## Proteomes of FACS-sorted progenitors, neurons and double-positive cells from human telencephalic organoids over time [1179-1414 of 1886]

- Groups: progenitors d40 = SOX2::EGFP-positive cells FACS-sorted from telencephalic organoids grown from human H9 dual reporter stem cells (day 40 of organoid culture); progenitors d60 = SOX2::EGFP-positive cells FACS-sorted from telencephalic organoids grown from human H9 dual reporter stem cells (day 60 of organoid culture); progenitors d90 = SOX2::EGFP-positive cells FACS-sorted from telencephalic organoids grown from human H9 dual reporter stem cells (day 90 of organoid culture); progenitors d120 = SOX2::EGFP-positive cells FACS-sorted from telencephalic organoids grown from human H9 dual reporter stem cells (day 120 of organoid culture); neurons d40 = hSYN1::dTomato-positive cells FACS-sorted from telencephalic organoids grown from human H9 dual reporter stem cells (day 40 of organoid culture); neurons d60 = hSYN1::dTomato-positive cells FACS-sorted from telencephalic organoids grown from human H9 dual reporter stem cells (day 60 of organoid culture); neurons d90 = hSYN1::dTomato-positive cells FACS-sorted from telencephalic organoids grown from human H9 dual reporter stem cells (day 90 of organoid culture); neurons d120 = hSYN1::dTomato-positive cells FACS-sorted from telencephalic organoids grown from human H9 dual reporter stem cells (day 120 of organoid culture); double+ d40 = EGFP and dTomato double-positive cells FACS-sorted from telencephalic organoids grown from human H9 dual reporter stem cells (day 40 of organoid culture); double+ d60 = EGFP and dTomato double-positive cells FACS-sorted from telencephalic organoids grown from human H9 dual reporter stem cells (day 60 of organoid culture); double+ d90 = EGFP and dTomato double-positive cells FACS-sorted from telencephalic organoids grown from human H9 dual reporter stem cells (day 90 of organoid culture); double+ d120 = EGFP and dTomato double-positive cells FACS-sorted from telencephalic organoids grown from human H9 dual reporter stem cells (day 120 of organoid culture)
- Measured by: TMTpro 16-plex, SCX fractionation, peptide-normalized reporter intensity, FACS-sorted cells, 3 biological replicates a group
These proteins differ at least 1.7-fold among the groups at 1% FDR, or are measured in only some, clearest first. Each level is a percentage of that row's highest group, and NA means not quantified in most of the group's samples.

Gene name	Accession	progenitors d40	progenitors d60	progenitors d90	progenitors d120	neurons d40	neurons d60	neurons d90	neurons d120	double+ d40	double+ d60	double+ d90	double+ d120
IGFBPL1	Q8WX77	47	63	72	53	84	78	66	58	86	100	82	45
OGDH	Q02218	57	63	62	67	80	100	84	78	73	82	65	67
RALYL	Q86SE5	56	49	57	59	100	85	70	70	74	58	60	61
EXOG	Q9Y2C4	50	65	61	67	78	100	89	76	71	79	64	67
ISG15	P05161	54	64	69	78	37	48	50	51	52	67	75	100
TMEM192	Q8IY95	58	69	71	63	72	84	86	100	71	84	81	81
NDUFA13	Q9P0J0	55	72	57	60	86	100	76	68	71	79	58	56
OARD1	Q9Y530	97	100	92	84	75	61	56	64	78	74	71	74
FAHD1	Q6P587	63	63	57	58	77	82	100	90	69	69	71	68
DCAF8	Q5TAQ9	100	90	80	72	61	62	52	57	69	71	74	71
PUS7	Q96PZ0	80	100	75	65	53	55	59	59	59	71	62	53
HSD17B7	P56937	77	71	58	48	78	100	79	52	81	75	65	49
GPRASP1	Q5JY77	22	53	58	35	100	83	64	43	48	58	66	42
TIMM23	O14925	78	71	60	56	80	95	100	82	73	81	70	58
ALDH16A1	Q8IZ83	100	64	60	58	44	48	55	54	60	57	62	58
GSTK1	Q9Y2Q3	100	68	75	61	43	58	60	59	54	70	91	79
ANK2	Q01484	54	64	82	87	85	70	80	70	74	69	95	100
UNC45A	Q9H3U1	100	96	99	91	60	61	57	58	76	82	92	84
HSPA4L	O95757	74	100	92	71	55	53	57	54	70	82	78	71
PDK3	Q15120	100	88	79	62	72	51	48	52	84	75	66	53
MAP4K4	O95819	46	65	63	76	85	78	71	75	100	78	69	80
SPATS2L	Q9NUQ6	100	57	58	57	55	41	45	89	59	45	59	62
LAMTOR1	Q6IAA8	57	69	66	70	82	93	100	97	70	78	91	88
SORBS1	Q9BX66	57	100	96	98	69	68	74	99	70	90	96	98
RADX	Q6NSI4	100	94	82	98	60	36	30	32	52	50	69	82
CLVS2	Q5SYC1	43	66	78	73	93	94	98	87	76	84	100	100
PDF	Q9HBH1	58	46	49	49	50	81	100	72	50	65	61	55
RAVER1	Q8IY67	100	75	79	71	49	58	59	67	53	61	70	63
VCAN	P13611	59	58	64	75	62	58	70	100	52	60	85	99
MINDY3	Q9H8M7	52	62	70	76	100	92	81	96	89	73	74	91
MAP1LC3B	Q9GZQ8	42	76	67	64	90	90	75	81	100	89	74	89
FDX2	Q6P4F2	33	76	68	79	67	100	86	75	80	84	66	81
DNAJB5	O75953	56	70	59	51	80	86	100	74	78	79	69	54
EVI5L	Q96CN4	55	58	60	67	87	100	87	80	80	77	73	78
HSPA14	Q0VDF9	100	74	74	75	57	56	62	57	71	65	73	73
SSBP2	P81877	32	57	44	48	83	100	42	32	56	45	32	32
RUFY1	Q96T51	97	100	84	86	66	68	57	61	80	78	78	83
CDC42BPA	Q5VT25	22	89	68	100	81	62	52	80	73	71	56	74
SERPINB6	P35237	68	68	88	100	59	42	43	64	68	51	82	92
WDR19	Q8NEZ3	100	64	59	55	54	60	48	46	65	58	66	62
CELSR3	Q9NYQ7	53	63	63	64	97	91	100	86	90	82	77	69
ARHGEF6	Q15052	66	54	75	97	36	52	50	61	50	57	80	100
SP4	Q02446	48	61	66	77	100	78	74	99	76	67	68	84
MDC1	Q14676	100	96	85	76	55	65	64	58	65	68	67	62
ZNF703	Q9H7S9	41	48	51	55	51	35	56	100	44	46	47	45
ATP6V1A	P38606	56	56	63	63	89	100	91	83	81	77	78	73
PRCP	P42785	54	58	67	68	54	66	78	85	51	60	88	100
SLC12A7	Q9Y666	100	59	53	51	45	52	43	41	47	46	51	46
GRIP1	Q9Y3R0	55	59	58	56	94	96	63	72	100	75	67	65
DHX40	Q8IX18	100	92	83	71	60	60	57	50	69	70	73	70
VGLL4	Q14135	72	66	81	94	46	48	62	77	49	54	75	100
PDE1C	Q14123	34	68	71	61	53	65	83	92	55	74	100	72
SRGAP2	O75044	52	59	64	76	78	100	94	78	65	65	70	88
GLDC	P23378	91	98	81	81	57	75	61	53	77	100	73	72
ALDH6A1	Q02252	70	98	79	86	55	60	60	57	61	87	90	100
ACBD5	Q5T8D3	62	70	85	98	55	46	49	53	60	61	94	100
H1-3	P16402	58	77	75	100	51	54	50	77	50	67	63	73
SHROOM2	Q13796	67	35	40	39	100	34	36	45	72	35	55	64
REPIN1	Q9BWE0	76	81	83	100	72	53	50	66	79	65	62	74
PUDP	Q08623	100	78	71	56	91	70	64	55	98	73	70	60
NBN	O60934	100	85	93	80	59	55	62	61	70	67	76	76
MYO18A	Q92614	56	65	68	71	100	89	76	78	93	79	80	82
CRYAA	P02489	20	27	35	100	24	29	23	22	24	31	25	41
ALDH7A1	P49419	97	100	96	97	68	61	57	70	73	78	87	95
GPRIN1	Q7Z2K8	64	51	64	61	90	76	100	94	84	64	76	80
GPC4	O75487	100	78	71	59	57	55	51	53	69	75	67	59
TPD52	P55327	59	61	55	53	100	71	64	64	54	52	45	30
TMX1	Q9H3N1	100	79	79	91	53	55	56	62	60	74	80	84
CKAP2	Q8WWK9	100	94	95	88	47	48	43	40	51	67	82	75
B3GLCT	Q6Y288	51	63	69	100	50	40	35	50	56	52	70	95
PHF24	Q9UPV7	38	47	74	53	74	100	87	70	59	59	56	55
LSS	P48449	91	91	74	54	71	93	69	53	84	100	77	60
CYFIP1	Q7L576	83	93	92	96	56	59	63	79	68	72	86	100
MVD	P53602	65	73	67	51	76	100	79	50	70	84	71	57
SUB1	P53999	53	75	70	79	85	100	92	80	67	72	71	96
SNX4	O95219	61	57	72	76	93	77	93	100	77	74	81	85
APP	P05067	61	51	67	69	100	84	87	85	78	78	82	74
CLPP	Q16740	56	58	60	60	69	100	96	89	60	74	71	65
SCAMP1	O15126	92	58	57	56	97	100	92	74	78	68	71	69
ARL2	P36404	100	69	68	60	64	64	66	55	71	70	73	63
PPP1R14B	Q96C90	54	54	72	93	70	81	95	98	78	77	85	100
TAB3	Q8N5C8	66	39	55	48	65	69	100	91	56	64	84	71
NEK9	Q8TD19	100	75	86	77	52	46	51	54	62	69	76	76
OXR1	Q8N573	67	65	91	88	50	52	51	54	53	61	100	91
RRP12	Q5JTH9	100	76	72	64	56	62	66	61	61	63	61	57
BPHL	Q86WA6	48	68	74	80	85	100	96	87	72	81	80	84
RAB31	Q13636	42	54	82	86	53	44	49	51	46	56	78	100
BTD	P43251	57	46	60	72	71	100	67	64	73	72	64	80
MAST1	Q9Y2H9	53	55	61	69	100	81	76	79	96	74	82	78
PAM16	Q9Y3D7	56	74	63	68	80	100	98	86	74	83	70	69
CYP51A1	Q16850	96	100	76	59	75	67	66	41	87	78	61	50
SERF2	P84101	80	82	92	100	59	41	54	52	64	59	75	73
H1-0	P07305	39	64	66	60	75	79	100	97	43	63	58	53
ZCCHC3	Q9NUD5	100	51	50	43	61	49	55	54	59	54	55	41
CA14	Q9ULX7	62	62	79	100	40	42	48	55	55	58	76	79
LIMS1	P48059	100	91	73	74	63	58	47	54	73	74	72	74
NUBP1	P53384	100	88	80	82	66	57	64	66	71	68	79	79
ATP5PB	P24539	57	72	61	65	88	100	80	77	77	83	70	69
MYCBP	Q99417	100	65	77	66	52	43	47	50	61	53	55	60
SLC25A5	P05141	44	84	67	76	73	100	75	81	66	85	65	73
SPARC	P09486	100	81	72	71	42	36	36	64	69	69	80	78
UQCRB	P14927	56	71	56	59	73	100	74	75	64	78	61	63
KLC2	Q9H0B6	57	64	59	57	93	91	77	73	100	86	64	61
PGRMC1	O00264	100	77	61	56	83	71	68	64	77	74	68	62
KCTD15	Q96SI1	67	78	94	100	76	54	55	62	64	67	76	77
CLN5	O75503	55	52	58	65	62	56	64	84	63	56	77	100
CYB5R1	Q9UHQ9	50	65	60	66	84	100	78	81	68	80	65	65
C18orf32	Q8TCD1	51	59	59	60	71	100	79	69	69	75	75	73
UNC119B	A6NIH7	100	85	86	88	53	51	49	56	68	62	77	76
NRXN2	Q9P2S2	43	44	39	46	100	58	64	53	86	55	62	55
FDPS	P14324	100	95	87	69	83	92	72	53	93	90	78	68
NDUFB7	P17568	55	72	57	66	86	100	73	67	84	82	62	59
POU2F1	P14859	62	68	71	70	100	42	41	54	50	48	55	61
RPS6KA5	O75582	54	74	74	72	80	93	82	100	66	68	72	70
CRACD	Q6ZU35	44	44	60	67	64	51	62	70	64	54	84	100
NEUROD6	Q96NK8	49	73	78	72	73	79	100	89	80	88	81	63
PALM	O75781	57	65	77	80	84	74	88	100	75	80	82	95
GRB10	Q13322	100	75	96	71	48	44	45	47	60	56	69	70
NEO1	Q92859	48	44	43	46	63	100	69	56	50	63	54	53
PLXNB1	O43157	100	59	59	63	48	44	49	45	63	50	69	78
FRMD4A	Q9P2Q2	61	50	62	77	76	53	81	100	76	58	75	75
P3H1	Q32P28	100	76	79	81	52	46	45	64	67	61	72	70
PHLPP1	O60346	83	100	72	73	45	42	45	47	59	70	61	68
SAT2	Q96F10	51	60	62	58	82	89	88	100	83	85	70	71
LYRM7	Q5U5X0	60	59	55	53	57	100	79	58	57	67	59	57
PLD3	Q8IV08	84	55	58	46	89	82	100	72	81	72	80	58
MTARC1	Q5VT66	69	100	89	91	66	44	44	59	69	82	85	80
PRKACA	P17612	56	52	62	55	100	73	70	75	71	55	59	58
LYSMD1	Q96S90	56	56	63	67	84	93	100	98	80	82	82	79
SFT2D3	Q587I9	87	81	60	54	92	73	52	43	100	75	56	54
ARHGEF12	Q9NZN5	62	55	60	60	100	70	66	77	88	64	61	66
DTYMK	P23919	93	77	83	100	70	60	55	64	76	73	76	86
HOMER1	Q86YM7	43	29	31	29	76	100	80	64	60	50	40	43
RBPJ	Q06330	89	76	93	100	55	62	57	66	61	65	75	77
ATP5PF	P18859	51	63	55	55	68	100	82	75	65	76	63	61
MYO5B	Q9ULV0	57	46	59	81	60	100	73	61	51	64	81	84
H6PD	O95479	87	90	100	100	59	62	56	71	71	78	84	89
SH3GLB1	Q9Y371	75	82	81	85	74	58	53	51	67	58	82	100
SPTAN1	Q13813	60	58	62	61	100	81	68	65	82	64	60	65
GRPEL2	Q8TAA5	66	53	62	59	55	49	70	100	55	53	59	48
UQCRC1	P31930	57	77	58	63	79	100	78	75	66	83	62	64
CAP2	P40123	59	62	55	47	72	100	73	63	61	85	65	57
APOE	P02649	80	64	66	83	62	64	63	85	56	58	75	100
IFT81	Q8WYA0	100	71	74	75	61	58	51	46	82	64	74	65
WFS1	O76024	100	70	88	80	52	65	64	65	66	77	98	84
CANX	P27824	100	76	76	68	53	58	62	63	61	69	82	73
CTH	P32929	90	100	85	65	69	72	60	56	80	88	73	66
LIMD2	Q9BT23	100	84	78	73	70	57	64	58	100	78	70	53
FBXL19	Q6PCT2	55	53	59	54	100	79	86	86	86	69	63	58
ZNF622	Q969S3	56	56	56	51	57	81	100	67	57	61	62	54
DHRS7B	Q6IAN0	100	69	68	61	51	40	42	44	58	52	68	66
HECW1	Q76N89	51	47	51	58	76	100	74	87	74	77	70	77
NPAS3	Q8IXF0	75	100	78	72	65	44	40	42	57	66	84	90
GLUL	P15104	98	94	91	81	82	59	55	56	95	81	100	92
ZNF516	Q92618	91	100	88	87	65	58	57	60	73	85	68	71
ADSS2	P30520	100	78	80	68	60	53	54	60	72	66	66	60
ATP1B1	P05026	58	48	61	56	100	74	75	74	62	59	75	75
SULT1A1	P50225	39	29	94	83	31	28	37	100	32	34	47	63
PLPP6	Q8IY26	100	22	28	21	23	29	75	33	30	31	43	25
SCAI	Q8N9R8	53	63	66	74	98	91	83	100	77	72	68	79
IVNS1ABP	Q9Y6Y0	80	100	96	85	53	59	56	55	67	73	65	67
KMT2C	Q8NEZ4	80	100	88	91	58	67	67	65	67	76	79	78
PPAN	Q9NQ55	100	94	80	68	52	70	81	64	62	69	76	65
CHN1	P15882	52	38	51	89	100	43	54	85	96	50	53	76
KSR1	Q8IVT5	61	63	54	53	85	61	57	69	100	68	64	65
CALU	O43852	90	100	90	80	79	72	62	55	87	86	91	78
CPD	O75976	81	87	73	65	100	100	59	54	94	78	63	58
CASTOR2	A6NHX0	57	59	67	75	100	81	76	88	88	76	71	76
MAP1A	P78559	64	64	68	75	91	88	66	57	100	70	75	81
PTP4A2	Q12974	100	75	69	56	65	54	62	71	69	66	65	59
SMARCC1	Q92922	100	97	91	93	72	62	59	53	90	87	69	75
MEST	Q5EB52	100	27	59	61	50	24	25	67	61	28	61	61
GOLPH3L	Q9H4A5	100	74	79	74	47	55	66	62	61	61	73	73
FKBP9	O95302	73	100	87	79	43	47	49	64	51	86	81	76
JAM3	Q9BX67	100	76	67	75	44	53	57	49	52	60	72	73
FDX1	P10109	100	43	52	45	30	34	47	49	34	45	60	54
FAM169A	Q9Y6X4	74	55	57	48	87	75	100	72	61	60	63	61
HDAC9	Q9UKV0	84	100	71	67	80	58	59	47	75	77	68	55
PSME2	Q9UL46	72	91	95	100	69	59	58	76	71	79	84	92
CASP2	P42575	100	85	76	77	42	53	60	56	48	59	71	65
FAM177A1	Q8N128	56	67	82	89	94	99	97	98	93	93	94	100
HP1BP3	Q5SSJ5	47	62	64	68	86	84	81	100	62	69	65	70
NDUFA10	O95299	53	65	57	57	78	100	76	62	69	78	57	57
CD47	Q08722	85	61	71	71	54	45	65	68	47	59	98	100
TRIP10	Q15642	94	100	93	94	61	58	61	71	75	84	92	84
CYP2U1	Q7Z449	70	99	94	79	51	65	60	63	62	84	100	86
MAPK14	Q16539	93	100	86	86	57	57	57	56	77	72	82	86
ERBB2	P04626	86	100	77	87	48	43	42	47	66	60	64	85
ANKRD44	Q8N8A2	57	69	65	65	74	100	86	83	73	81	76	74
CTSB	P07858	53	53	62	69	82	64	74	100	61	61	76	86
ARL6IP5	O75915	84	70	61	51	85	100	89	80	77	83	75	66
TOMM34	Q15785	100	68	79	78	56	56	67	65	66	69	77	80
TCF3	P15923	98	95	100	83	48	56	79	84	59	83	75	65
DAP	P51397	73	83	78	81	53	100	64	60	63	67	69	71
CLNS1A	P54105	100	87	82	80	57	63	70	62	69	71	78	77
MPP2	Q14168	73	64	60	61	100	80	60	63	90	72	59	58
CIRBP	Q14011	54	72	72	76	100	79	78	82	84	70	70	76
EFS	O43281	100	95	98	98	55	53	63	74	65	77	80	79
NEDD9	Q14511	90	86	80	63	36	52	81	51	39	54	100	67
AK6	Q9Y3D8	100	78	83	66	49	59	52	53	46	64	90	64
HEATR6	Q6AI08	100	67	84	82	54	59	68	64	68	72	86	86
SMIM20	Q8N5G0	83	77	60	56	64	100	66	55	61	81	57	54
EPHA7	Q15375	58	53	53	47	60	100	71	53	66	86	59	45
GALNT2	Q10471	100	77	63	55	68	75	68	63	70	72	63	57
FYN	P06241	55	72	67	68	60	48	77	100	71	70	84	87
ISCA1	Q9BUE6	59	57	60	54	81	100	92	70	62	73	60	57
PRXL2B	Q8TBF2	94	100	80	68	68	60	58	57	72	79	79	69
PFKP	Q01813	63	61	94	100	50	46	61	79	47	53	71	77
TTBK1	Q5TCY1	44	70	68	75	83	80	83	100	97	79	84	81
TNRC6C	Q9HCJ0	53	48	53	65	100	86	66	57	80	64	62	74
ZNF512B	Q96KM6	49	68	59	57	100	93	85	71	67	68	59	63
IFT140	Q96RY7	100	79	80	80	79	71	55	57	97	76	76	81
ARPC5	O15511	68	56	65	62	66	75	100	91	61	66	79	87
APC2	O95996	54	66	60	71	100	73	79	87	98	77	73	73
MIS12	Q9H081	89	94	92	100	69	57	57	56	75	74	83	88
CERS1	P27544	56	59	64	61	100	82	74	62	91	82	73	75
GSTCD	Q8NEC7	100	65	65	68	41	44	38	44	61	62	64	64
RNF213	Q63HN8	100	88	93	98	56	70	65	61	69	79	100	98
PRMT9	Q6P2P2	93	100	85	79	77	78	66	56	86	85	78	78
JMJD6	Q6NYC1	40	48	58	60	89	76	88	100	69	70	60	64
ABCF1	Q8NE71	100	83	83	73	57	73	75	64	72	78	83	76
ZDHHC17	Q8IUH5	53	70	62	65	96	100	88	83	86	80	73	71
UBAC2	Q8NBM4	100	70	69	67	50	55	56	52	62	65	67	64
TBC1D24	Q9ULP9	51	58	59	65	100	76	63	74	75	64	62	73
ACADS	P16219	57	80	97	100	56	88	89	90	54	95	97	95
ATP2B4	P23634	100	90	77	78	51	69	61	55	61	74	78	83
GNG10	P50151	100	73	86	78	54	55	46	49	65	79	66	72
PCP4	P48539	64	35	52	42	89	100	73	60	64	38	47	42
IREB2	P48200	100	67	76	73	51	48	59	54	63	55	67	61
ACADSB	P45954	53	59	54	52	64	100	66	60	64	72	60	58
GOLIM4	O00461	100	80	80	79	53	55	62	62	64	73	83	79
CNTN1	Q12860	56	64	67	74	77	98	94	72	66	75	90	100
IGF2R	P11717	70	64	64	57	76	100	76	72	84	78	67	59
NFASC	O94856	65	55	63	61	95	89	99	90	89	100	74	68
CDC34	P49427	100	65	65	59	55	56	63	43	58	61	68	60
FXN	Q16595	100	95	77	64	70	78	63	57	78	80	64	61